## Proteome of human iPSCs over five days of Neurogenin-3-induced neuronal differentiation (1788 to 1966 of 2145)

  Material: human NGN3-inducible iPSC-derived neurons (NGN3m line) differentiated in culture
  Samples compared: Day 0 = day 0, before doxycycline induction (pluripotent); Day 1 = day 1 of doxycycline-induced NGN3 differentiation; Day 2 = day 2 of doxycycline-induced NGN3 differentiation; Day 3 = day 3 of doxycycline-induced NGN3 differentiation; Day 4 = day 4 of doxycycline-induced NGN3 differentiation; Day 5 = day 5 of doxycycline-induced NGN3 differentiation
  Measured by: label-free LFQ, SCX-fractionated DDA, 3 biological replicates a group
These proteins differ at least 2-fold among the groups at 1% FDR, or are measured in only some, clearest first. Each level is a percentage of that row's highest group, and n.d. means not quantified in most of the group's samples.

  JMY; Day 0 = n.d., Day 1 = 32, Day 2 = 100, Day 3 = n.d., Day 4 = n.d., Day 5 = n.d.
  MTERF3; Day 0 = 100, Day 1 = 52, Day 2 = 52, Day 3 = 38, Day 4 = 33, Day 5 = 85
  BDH1; Day 0 = 40, Day 1 = n.d., Day 2 = n.d., Day 3 = 47, Day 4 = 72, Day 5 = 100
  ABCB6; Day 0 = n.d., Day 1 = 33, Day 2 = 39, Day 3 = 34, Day 4 = 38, Day 5 = 100
  SALL1; Day 0 = 64, Day 1 = 73, Day 2 = 49, Day 3 = 100, Day 4 = 96, Day 5 = 44
  ALMS1; Day 0 = 100, Day 1 = 51, Day 2 = 54, Day 3 = 45, Day 4 = 30, Day 5 = n.d.
  POLR2H; Day 0 = 37, Day 1 = 29, Day 2 = n.d., Day 3 = 100, Day 4 = 58, Day 5 = 46
  TTC27; Day 0 = 100, Day 1 = 85, Day 2 = 65, Day 3 = 47, Day 4 = 42, Day 5 = n.d.
  HSD17B11; Day 0 = 41, Day 1 = n.d., Day 2 = n.d., Day 3 = 63, Day 4 = 79, Day 5 = 100
  NSD1; Day 0 = 97, Day 1 = 100, Day 2 = 74, Day 3 = 70, Day 4 = 67, Day 5 = 46
  GOLGA7; Day 0 = n.d., Day 1 = n.d., Day 2 = n.d., Day 3 = n.d., Day 4 = 40, Day 5 = 100
  RSRC2; Day 0 = 70, Day 1 = 96, Day 2 = 100, Day 3 = 89, Day 4 = 75, Day 5 = 47
  GTPBP3; Day 0 = 60, Day 1 = n.d., Day 2 = n.d., Day 3 = 39, Day 4 = n.d., Day 5 = 100
  GYG1; Day 0 = 100, Day 1 = 93, Day 2 = 81, Day 3 = 47, Day 4 = 63, Day 5 = 47
  METTL16; Day 0 = 99, Day 1 = 92, Day 2 = 100, Day 3 = 96, Day 4 = 73, Day 5 = 50
  RPS26/RPS26P11; Day 0 = 69, Day 1 = 100, Day 2 = 84, Day 3 = 82, Day 4 = 91, Day 5 = 43
  FAM169A; Day 0 = 100, Day 1 = 62, Day 2 = 53, Day 3 = 43, Day 4 = 35, Day 5 = n.d.
  XPA; Day 0 = n.d., Day 1 = 40, Day 2 = 63, Day 3 = 93, Day 4 = 100, Day 5 = 66
  ARF6; Day 0 = 49, Day 1 = 52, Day 2 = 47, Day 3 = 58, Day 4 = 61, Day 5 = 100
  CERT1; Day 0 = 63, Day 1 = 100, Day 2 = 97, Day 3 = 73, Day 4 = 61, Day 5 = 40
  EIF3H; Day 0 = 73, Day 1 = 88, Day 2 = 88, Day 3 = 100, Day 4 = 79, Day 5 = 45
  TRIP13; Day 0 = 88, Day 1 = 85, Day 2 = 76, Day 3 = 100, Day 4 = 65, Day 5 = 44
  SCFD2; Day 0 = 46, Day 1 = 61, Day 2 = 69, Day 3 = 76, Day 4 = 74, Day 5 = 100
  CLP1; Day 0 = 100, Day 1 = 64, Day 2 = 43, Day 3 = 57, Day 4 = 59, Day 5 = 41
  GNPAT; Day 0 = 45, Day 1 = 55, Day 2 = 55, Day 3 = 70, Day 4 = 86, Day 5 = 100
  FOXP4; Day 0 = 41, Day 1 = 59, Day 2 = 100, Day 3 = 99, Day 4 = 58, Day 5 = n.d.
  KAT2A; Day 0 = 47, Day 1 = 48, Day 2 = 53, Day 3 = 62, Day 4 = 74, Day 5 = 100
  GIT2; Day 0 = 48, Day 1 = 56, Day 2 = 85, Day 3 = 86, Day 4 = 100, Day 5 = 81
  CUEDC2; Day 0 = 65, Day 1 = 42, Day 2 = 88, Day 3 = 100, Day 4 = 53, Day 5 = n.d.
  RTF2; Day 0 = 45, Day 1 = 100, Day 2 = 91, Day 3 = 96, Day 4 = n.d., Day 5 = 62
  CUSTOS; Day 0 = 100, Day 1 = 76, Day 2 = 74, Day 3 = 75, Day 4 = 69, Day 5 = 41
  TMEM30A; Day 0 = 43, Day 1 = 49, Day 2 = 41, Day 3 = 66, Day 4 = 81, Day 5 = 100
  CHMP7; Day 0 = 100, Day 1 = 81, Day 2 = 92, Day 3 = 90, Day 4 = 46, Day 5 = 56
  DGLUCY; Day 0 = 42, Day 1 = 67, Day 2 = 89, Day 3 = 94, Day 4 = 90, Day 5 = 100
  ZBED1; Day 0 = 78, Day 1 = 72, Day 2 = 72, Day 3 = 93, Day 4 = 100, Day 5 = 44
  GINS1; Day 0 = 43, Day 1 = 75, Day 2 = 100, Day 3 = 86, Day 4 = 46, Day 5 = n.d.
  C1QBP; Day 0 = 67, Day 1 = 53, Day 2 = 56, Day 3 = 47, Day 4 = 47, Day 5 = 100
  PRDM14; Day 0 = 100, Day 1 = 42, Day 2 = n.d., Day 3 = n.d., Day 4 = n.d., Day 5 = n.d.
  PAQR4; Day 0 = 46, Day 1 = n.d., Day 2 = 90, Day 3 = 100, Day 4 = 75, Day 5 = n.d.
  RPL31; Day 0 = 99, Day 1 = 100, Day 2 = 95, Day 3 = 90, Day 4 = 69, Day 5 = 43
  HAUS6; Day 0 = 55, Day 1 = 80, Day 2 = 78, Day 3 = 100, Day 4 = 55, Day 5 = 40
  TRIP6; Day 0 = 100, Day 1 = 99, Day 2 = 78, Day 3 = 66, Day 4 = 47, Day 5 = n.d.
  ADNP2; Day 0 = 100, Day 1 = 57, Day 2 = 43, Day 3 = 44, Day 4 = n.d., Day 5 = 50
  USP11; Day 0 = 60, Day 1 = 80, Day 2 = 100, Day 3 = 85, Day 4 = 88, Day 5 = 49
  EIF2AK3; Day 0 = 40, Day 1 = 42, Day 2 = 45, Day 3 = 46, Day 4 = 47, Day 5 = 100
  WIPI1; Day 0 = n.d., Day 1 = n.d., Day 2 = 46, Day 3 = 55, Day 4 = 100, Day 5 = 57
  RBBP7; Day 0 = 57, Day 1 = 97, Day 2 = 100, Day 3 = 79, Day 4 = 69, Day 5 = 49
  SDF2; Day 0 = 49, Day 1 = 60, Day 2 = 65, Day 3 = 67, Day 4 = 74, Day 5 = 100
  LDLR; Day 0 = 45, Day 1 = 57, Day 2 = n.d., Day 3 = n.d., Day 4 = 65, Day 5 = 100
  PRKD3; Day 0 = 45, Day 1 = 52, Day 2 = 65, Day 3 = 80, Day 4 = 87, Day 5 = 100
  CARHSP1; Day 0 = 85, Day 1 = 91, Day 2 = 100, Day 3 = 76, Day 4 = 80, Day 5 = 50
  RPS10; Day 0 = 79, Day 1 = 100, Day 2 = 91, Day 3 = 75, Day 4 = 57, Day 5 = 48
  RHOT1; Day 0 = 53, Day 1 = 47, Day 2 = 62, Day 3 = 69, Day 4 = 82, Day 5 = 100
  CNRIP1; Day 0 = n.d., Day 1 = n.d., Day 2 = 44, Day 3 = 54, Day 4 = 100, Day 5 = 49
  WDR7; Day 0 = n.d., Day 1 = 40, Day 2 = 48, Day 3 = 52, Day 4 = 77, Day 5 = 100
  TRIM13; Day 0 = 43, Day 1 = n.d., Day 2 = n.d., Day 3 = 41, Day 4 = 83, Day 5 = 100
  YES1; Day 0 = 68, Day 1 = 73, Day 2 = 53, Day 3 = 50, Day 4 = 65, Day 5 = 100
  CLNS1A; Day 0 = 100, Day 1 = 83, Day 2 = 82, Day 3 = 63, Day 4 = 46, Day 5 = 56
  SUCLG2; Day 0 = 54, Day 1 = 49, Day 2 = 52, Day 3 = 59, Day 4 = 75, Day 5 = 100
  DARS2; Day 0 = 44, Day 1 = 50, Day 2 = 50, Day 3 = 50, Day 4 = 50, Day 5 = 100
  MAPK8IP1; Day 0 = n.d., Day 1 = n.d., Day 2 = n.d., Day 3 = n.d., Day 4 = 50, Day 5 = 100
  UBE2R2; Day 0 = 70, Day 1 = 83, Day 2 = 90, Day 3 = 100, Day 4 = 75, Day 5 = 44
  PCBP3; Day 0 = 100, Day 1 = 89, Day 2 = 77, Day 3 = 35, Day 4 = 48, Day 5 = 45
  RAI1; Day 0 = n.d., Day 1 = n.d., Day 2 = 49, Day 3 = 49, Day 4 = 67, Day 5 = 100
  ARHGAP19; Day 0 = 100, Day 1 = 97, Day 2 = 65, Day 3 = 40, Day 4 = n.d., Day 5 = n.d.
  RAPGEF2; Day 0 = 67, Day 1 = 37, Day 2 = 48, Day 3 = 48, Day 4 = 39, Day 5 = 100
  PIP4P1; Day 0 = n.d., Day 1 = 50, Day 2 = 48, Day 3 = 54, Day 4 = 71, Day 5 = 100
  MID1; Day 0 = 100, Day 1 = 79, Day 2 = 52, Day 3 = n.d., Day 4 = 36, Day 5 = n.d.
  HERC1; Day 0 = 44, Day 1 = 56, Day 2 = 63, Day 3 = 56, Day 4 = 71, Day 5 = 100
  MFN2; Day 0 = 74, Day 1 = 78, Day 2 = 52, Day 3 = 45, Day 4 = 88, Day 5 = 100
  RABL3; Day 0 = 54, Day 1 = 37, Day 2 = 60, Day 3 = 38, Day 4 = 45, Day 5 = 100
  SUOX; Day 0 = 100, Day 1 = 56, Day 2 = 50, Day 3 = 44, Day 4 = 69, Day 5 = 62
  CRBN; Day 0 = 59, Day 1 = 47, Day 2 = 59, Day 3 = 73, Day 4 = 81, Day 5 = 100
  GRK5; Day 0 = n.d., Day 1 = n.d., Day 2 = 54, Day 3 = 42, Day 4 = 59, Day 5 = 100
  NPTX2; Day 0 = n.d., Day 1 = n.d., Day 2 = 41, Day 3 = 68, Day 4 = 72, Day 5 = 100
  CENPU; Day 0 = 100, Day 1 = 56, Day 2 = 68, Day 3 = 64, Day 4 = 38, Day 5 = 61
  KDM5C; Day 0 = 64, Day 1 = 96, Day 2 = 100, Day 3 = 82, Day 4 = 84, Day 5 = 45
  VPS50; Day 0 = n.d., Day 1 = 45, Day 2 = 55, Day 3 = 71, Day 4 = 81, Day 5 = 100
  SNX12; Day 0 = 65, Day 1 = 83, Day 2 = 95, Day 3 = 100, Day 4 = 75, Day 5 = 46
  NT5DC2; Day 0 = n.d., Day 1 = 59, Day 2 = 46, Day 3 = 64, Day 4 = 100, Day 5 = 84
  TLX3; Day 0 = n.d., Day 1 = n.d., Day 2 = 70, Day 3 = 83, Day 4 = 100, Day 5 = 44
  VPS35L; Day 0 = 50, Day 1 = 67, Day 2 = 80, Day 3 = 100, Day 4 = 87, Day 5 = 68
  PVALB; Day 0 = n.d., Day 1 = 58, Day 2 = 100, Day 3 = 36, Day 4 = 37, Day 5 = n.d.
  DNAJC5; Day 0 = 39, Day 1 = 51, Day 2 = 54, Day 3 = 73, Day 4 = 92, Day 5 = 100
  DIAPH3; Day 0 = 100, Day 1 = 66, Day 2 = 67, Day 3 = 46, Day 4 = n.d., Day 5 = n.d.
  EIF3C/EIF3CL; Day 0 = 78, Day 1 = 91, Day 2 = 86, Day 3 = 100, Day 4 = 77, Day 5 = 49
  SOD2; Day 0 = 45, Day 1 = 49, Day 2 = 59, Day 3 = 68, Day 4 = 74, Day 5 = 100
  VPS18; Day 0 = 34, Day 1 = 100, Day 2 = 88, Day 3 = 51, Day 4 = 55, Day 5 = 59
  TBC1D4; Day 0 = 100, Day 1 = 65, Day 2 = 56, Day 3 = 44, Day 4 = 55, Day 5 = 59
  SINHCAF; Day 0 = 100, Day 1 = 89, Day 2 = 71, Day 3 = 49, Day 4 = 68, Day 5 = 54
  RPE/RPEL1; Day 0 = 87, Day 1 = 96, Day 2 = 100, Day 3 = 98, Day 4 = 59, Day 5 = 40
  ANAPC1; Day 0 = 84, Day 1 = 90, Day 2 = 93, Day 3 = 100, Day 4 = 85, Day 5 = 49
  SYN1; Day 0 = 57, Day 1 = n.d., Day 2 = n.d., Day 3 = 40, Day 4 = 100, Day 5 = n.d.
  COPS7B; Day 0 = 49, Day 1 = 71, Day 2 = 91, Day 3 = 83, Day 4 = 100, Day 5 = 43
  ADGRG1; Day 0 = n.d., Day 1 = n.d., Day 2 = n.d., Day 3 = 50, Day 4 = 90, Day 5 = 100
  NDUFA3; Day 0 = 58, Day 1 = 42, Day 2 = n.d., Day 3 = n.d., Day 4 = n.d., Day 5 = 100
  TSNAX; Day 0 = 100, Day 1 = 68, Day 2 = 70, Day 3 = 58, Day 4 = 42, Day 5 = 61
  NUTF2; Day 0 = 81, Day 1 = 100, Day 2 = 99, Day 3 = 91, Day 4 = 92, Day 5 = 49
  TNPO3; Day 0 = 100, Day 1 = 80, Day 2 = 66, Day 3 = 64, Day 4 = 50, Day 5 = 57
  TARBP2; Day 0 = 100, Day 1 = 70, Day 2 = 50, Day 3 = 51, Day 4 = 47, Day 5 = 47
  MT-ATP8; Day 0 = 54, Day 1 = 52, Day 2 = 48, Day 3 = 61, Day 4 = 75, Day 5 = 100
  RAB13; Day 0 = 100, Day 1 = 68, Day 2 = 54, Day 3 = 62, Day 4 = 50, Day 5 = 57
  RBM22; Day 0 = 41, Day 1 = 61, Day 2 = 63, Day 3 = 100, Day 4 = 97, Day 5 = 70
  GRSF1; Day 0 = 100, Day 1 = 63, Day 2 = 56, Day 3 = 48, Day 4 = 63, Day 5 = 86
  XPC; Day 0 = 50, Day 1 = 52, Day 2 = 74, Day 3 = 82, Day 4 = 100, Day 5 = 83
  NTMT1; Day 0 = 52, Day 1 = 60, Day 2 = 81, Day 3 = 100, Day 4 = 93, Day 5 = 48
  FTL; Day 0 = 49, Day 1 = 63, Day 2 = 97, Day 3 = 96, Day 4 = 87, Day 5 = 100
  RPUSD3; Day 0 = 81, Day 1 = 42, Day 2 = n.d., Day 3 = 43, Day 4 = n.d., Day 5 = 100
  TDP2; Day 0 = 100, Day 1 = 73, Day 2 = 75, Day 3 = 65, Day 4 = 45, Day 5 = n.d.
  ARMC9; Day 0 = 100, Day 1 = 57, Day 2 = 58, Day 3 = 42, Day 4 = 47, Day 5 = 50
  COBLL1; Day 0 = n.d., Day 1 = n.d., Day 2 = n.d., Day 3 = 71, Day 4 = 100, Day 5 = 47
  PUS7L; Day 0 = 100, Day 1 = 77, Day 2 = 82, Day 3 = 57, Day 4 = 44, Day 5 = 80
  COX6C; Day 0 = 43, Day 1 = 60, Day 2 = 63, Day 3 = 58, Day 4 = 84, Day 5 = 100
  NDUFA4; Day 0 = 65, Day 1 = 66, Day 2 = 48, Day 3 = 56, Day 4 = 67, Day 5 = 100
  STX7; Day 0 = 53, Day 1 = 55, Day 2 = 47, Day 3 = 49, Day 4 = 77, Day 5 = 100
  TCF4; Day 0 = n.d., Day 1 = n.d., Day 2 = 47, Day 3 = 80, Day 4 = 100, Day 5 = 65
  FUNDC2; Day 0 = n.d., Day 1 = 69, Day 2 = 63, Day 3 = 100, Day 4 = 56, Day 5 = 43
  ARL2; Day 0 = 100, Day 1 = 69, Day 2 = 65, Day 3 = 53, Day 4 = 49, Day 5 = 67
  DOHH; Day 0 = 100, Day 1 = 88, Day 2 = 53, Day 3 = 42, Day 4 = 38, Day 5 = n.d.
  ASAH1; Day 0 = 86, Day 1 = 59, Day 2 = 52, Day 3 = 46, Day 4 = 82, Day 5 = 100
  POMK; Day 0 = 49, Day 1 = 65, Day 2 = 39, Day 3 = 50, Day 4 = 91, Day 5 = 100
  SH3BGRL2; Day 0 = 85, Day 1 = 65, Day 2 = 50, Day 3 = 46, Day 4 = 62, Day 5 = 100
  FAM118B; Day 0 = 100, Day 1 = 87, Day 2 = 83, Day 3 = 68, Day 4 = 57, Day 5 = 45
  CCNY; Day 0 = n.d., Day 1 = n.d., Day 2 = n.d., Day 3 = 45, Day 4 = 55, Day 5 = 100
  TTC13; Day 0 = n.d., Day 1 = n.d., Day 2 = n.d., Day 3 = 38, Day 4 = 63, Day 5 = 100
  LYN; Day 0 = 100, Day 1 = 52, Day 2 = 38, Day 3 = 58, Day 4 = 77, Day 5 = 55
  FAM3C; Day 0 = 100, Day 1 = 86, Day 2 = 47, Day 3 = 58, Day 4 = 49, Day 5 = 77
  NUDCD2; Day 0 = 74, Day 1 = 86, Day 2 = 100, Day 3 = 86, Day 4 = 66, Day 5 = 44
  CFAP20; Day 0 = 48, Day 1 = 55, Day 2 = 78, Day 3 = 100, Day 4 = 97, Day 5 = 69
  AK6; Day 0 = 91, Day 1 = 100, Day 2 = 86, Day 3 = 79, Day 4 = 49, Day 5 = n.d.
  CDYL; Day 0 = 54, Day 1 = 47, Day 2 = 61, Day 3 = 66, Day 4 = 91, Day 5 = 100
  ZNF207; Day 0 = 54, Day 1 = 88, Day 2 = 100, Day 3 = 85, Day 4 = 73, Day 5 = 44
  GINS4; Day 0 = 77, Day 1 = 77, Day 2 = 85, Day 3 = 100, Day 4 = 48, Day 5 = 55
  ABCC1; Day 0 = 100, Day 1 = 76, Day 2 = n.d., Day 3 = 48, Day 4 = 63, Day 5 = 93
  HIKESHI; Day 0 = 47, Day 1 = 96, Day 2 = 100, Day 3 = 90, Day 4 = 78, Day 5 = 49
  JADE3; Day 0 = 100, Day 1 = n.d., Day 2 = n.d., Day 3 = 44, Day 4 = n.d., Day 5 = n.d.
  PPP3CA; Day 0 = n.d., Day 1 = 100, Day 2 = 69, Day 3 = 67, Day 4 = 44, Day 5 = n.d.
  JUND; Day 0 = 69, Day 1 = 55, Day 2 = 43, Day 3 = 66, Day 4 = 100, Day 5 = 81
  SYPL1; Day 0 = 100, Day 1 = 68, Day 2 = 50, Day 3 = 60, Day 4 = 48, Day 5 = 57
  PHF14; Day 0 = 68, Day 1 = 48, Day 2 = 55, Day 3 = 70, Day 4 = 100, Day 5 = 91
  RICTOR; Day 0 = 56, Day 1 = 47, Day 2 = n.d., Day 3 = 53, Day 4 = 54, Day 5 = 100
  PSMB7; Day 0 = 65, Day 1 = 96, Day 2 = 92, Day 3 = 100, Day 4 = 88, Day 5 = 47
  RAB8A; Day 0 = 47, Day 1 = 49, Day 2 = 52, Day 3 = 70, Day 4 = 75, Day 5 = 100
  SPRYD4; Day 0 = 55, Day 1 = 36, Day 2 = 46, Day 3 = 50, Day 4 = 61, Day 5 = 100
  ZCRB1; Day 0 = 37, Day 1 = 69, Day 2 = 73, Day 3 = 100, Day 4 = 78, Day 5 = 55
  TECR; Day 0 = 47, Day 1 = 73, Day 2 = 75, Day 3 = 87, Day 4 = 100, Day 5 = 67
  ALDH1L1; Day 0 = n.d., Day 1 = n.d., Day 2 = n.d., Day 3 = n.d., Day 4 = 50, Day 5 = 100
  HOOK1; Day 0 = 100, Day 1 = 56, Day 2 = 43, Day 3 = n.d., Day 4 = n.d., Day 5 = n.d.
  MT1G; Day 0 = 100, Day 1 = 85, Day 2 = 46, Day 3 = n.d., Day 4 = n.d., Day 5 = n.d.
  SPECC1; Day 0 = 93, Day 1 = 100, Day 2 = 70, Day 3 = 42, Day 4 = n.d., Day 5 = n.d.
  STX1A; Day 0 = n.d., Day 1 = n.d., Day 2 = n.d., Day 3 = n.d., Day 4 = 48, Day 5 = 100
  RBM23; Day 0 = n.d., Day 1 = 48, Day 2 = 83, Day 3 = 100, Day 4 = 71, Day 5 = 77
  GTF2H1; Day 0 = 66, Day 1 = 46, Day 2 = 50, Day 3 = 53, Day 4 = 63, Day 5 = 100
  EXOSC3; Day 0 = 100, Day 1 = 65, Day 2 = 49, Day 3 = 60, Day 4 = 76, Day 5 = 46
  ARPC5L; Day 0 = 65, Day 1 = 100, Day 2 = 87, Day 3 = 62, Day 4 = 49, Day 5 = 45
  MTMR3; Day 0 = n.d., Day 1 = n.d., Day 2 = n.d., Day 3 = n.d., Day 4 = 39, Day 5 = 100
  COQ7; Day 0 = n.d., Day 1 = n.d., Day 2 = n.d., Day 3 = n.d., Day 4 = 45, Day 5 = 100
  HADH; Day 0 = 44, Day 1 = 55, Day 2 = 64, Day 3 = 63, Day 4 = 71, Day 5 = 100
  MOV10; Day 0 = 100, Day 1 = 98, Day 2 = 90, Day 3 = 82, Day 4 = 58, Day 5 = 42
  SCAF8; Day 0 = 100, Day 1 = 89, Day 2 = 72, Day 3 = 87, Day 4 = 86, Day 5 = 46
  STARD4; Day 0 = 85, Day 1 = 100, Day 2 = 76, Day 3 = 56, Day 4 = 42, Day 5 = 49
  TTC33; Day 0 = n.d., Day 1 = 47, Day 2 = 77, Day 3 = 100, Day 4 = 78, Day 5 = n.d.
  CPLX2; Day 0 = n.d., Day 1 = n.d., Day 2 = n.d., Day 3 = 53, Day 4 = 100, Day 5 = 72
  TSEN34; Day 0 = 47, Day 1 = 49, Day 2 = 100, Day 3 = 56, Day 4 = n.d., Day 5 = 48
  RCC1L; Day 0 = 100, Day 1 = 62, Day 2 = 58, Day 3 = 48, Day 4 = 62, Day 5 = 92
  TGFB1; Day 0 = n.d., Day 1 = n.d., Day 2 = n.d., Day 3 = 44, Day 4 = 98, Day 5 = 100
  TRIM59; Day 0 = 100, Day 1 = 74, Day 2 = 71, Day 3 = 77, Day 4 = 63, Day 5 = 43
  ROR2; Day 0 = n.d., Day 1 = 43, Day 2 = 69, Day 3 = 75, Day 4 = 100, Day 5 = 70
  RPL37A; Day 0 = 100, Day 1 = 87, Day 2 = 91, Day 3 = 64, Day 4 = 75, Day 5 = 43
  ZNF185; Day 0 = n.d., Day 1 = n.d., Day 2 = 47, Day 3 = 100, Day 4 = 90, Day 5 = 54
  HYPK; Day 0 = 100, Day 1 = 71, Day 2 = 89, Day 3 = 68, Day 4 = 44, Day 5 = n.d.
  PRRC1; Day 0 = 100, Day 1 = 76, Day 2 = 66, Day 3 = 84, Day 4 = 45, Day 5 = 58
  RSL24D1; Day 0 = 100, Day 1 = 68, Day 2 = 59, Day 3 = 39, Day 4 = 53, Day 5 = 55
  MORF4L2; Day 0 = 55, Day 1 = 100, Day 2 = 45, Day 3 = 48, Day 4 = n.d., Day 5 = n.d.
  ECD; Day 0 = 100, Day 1 = 84, Day 2 = 78, Day 3 = 63, Day 4 = 49, Day 5 = n.d.
  PHPT1; Day 0 = 49, Day 1 = 70, Day 2 = 100, Day 3 = 71, Day 4 = 80, Day 5 = 54
  CCNL2; Day 0 = 88, Day 1 = n.d., Day 2 = n.d., Day 3 = 100, Day 4 = 74, Day 5 = 42
  GPAT4; Day 0 = 54, Day 1 = 49, Day 2 = 57, Day 3 = 51, Day 4 = 75, Day 5 = 100
  NOCT; Day 0 = n.d., Day 1 = 100, Day 2 = 48, Day 3 = 43, Day 4 = 43, Day 5 = n.d.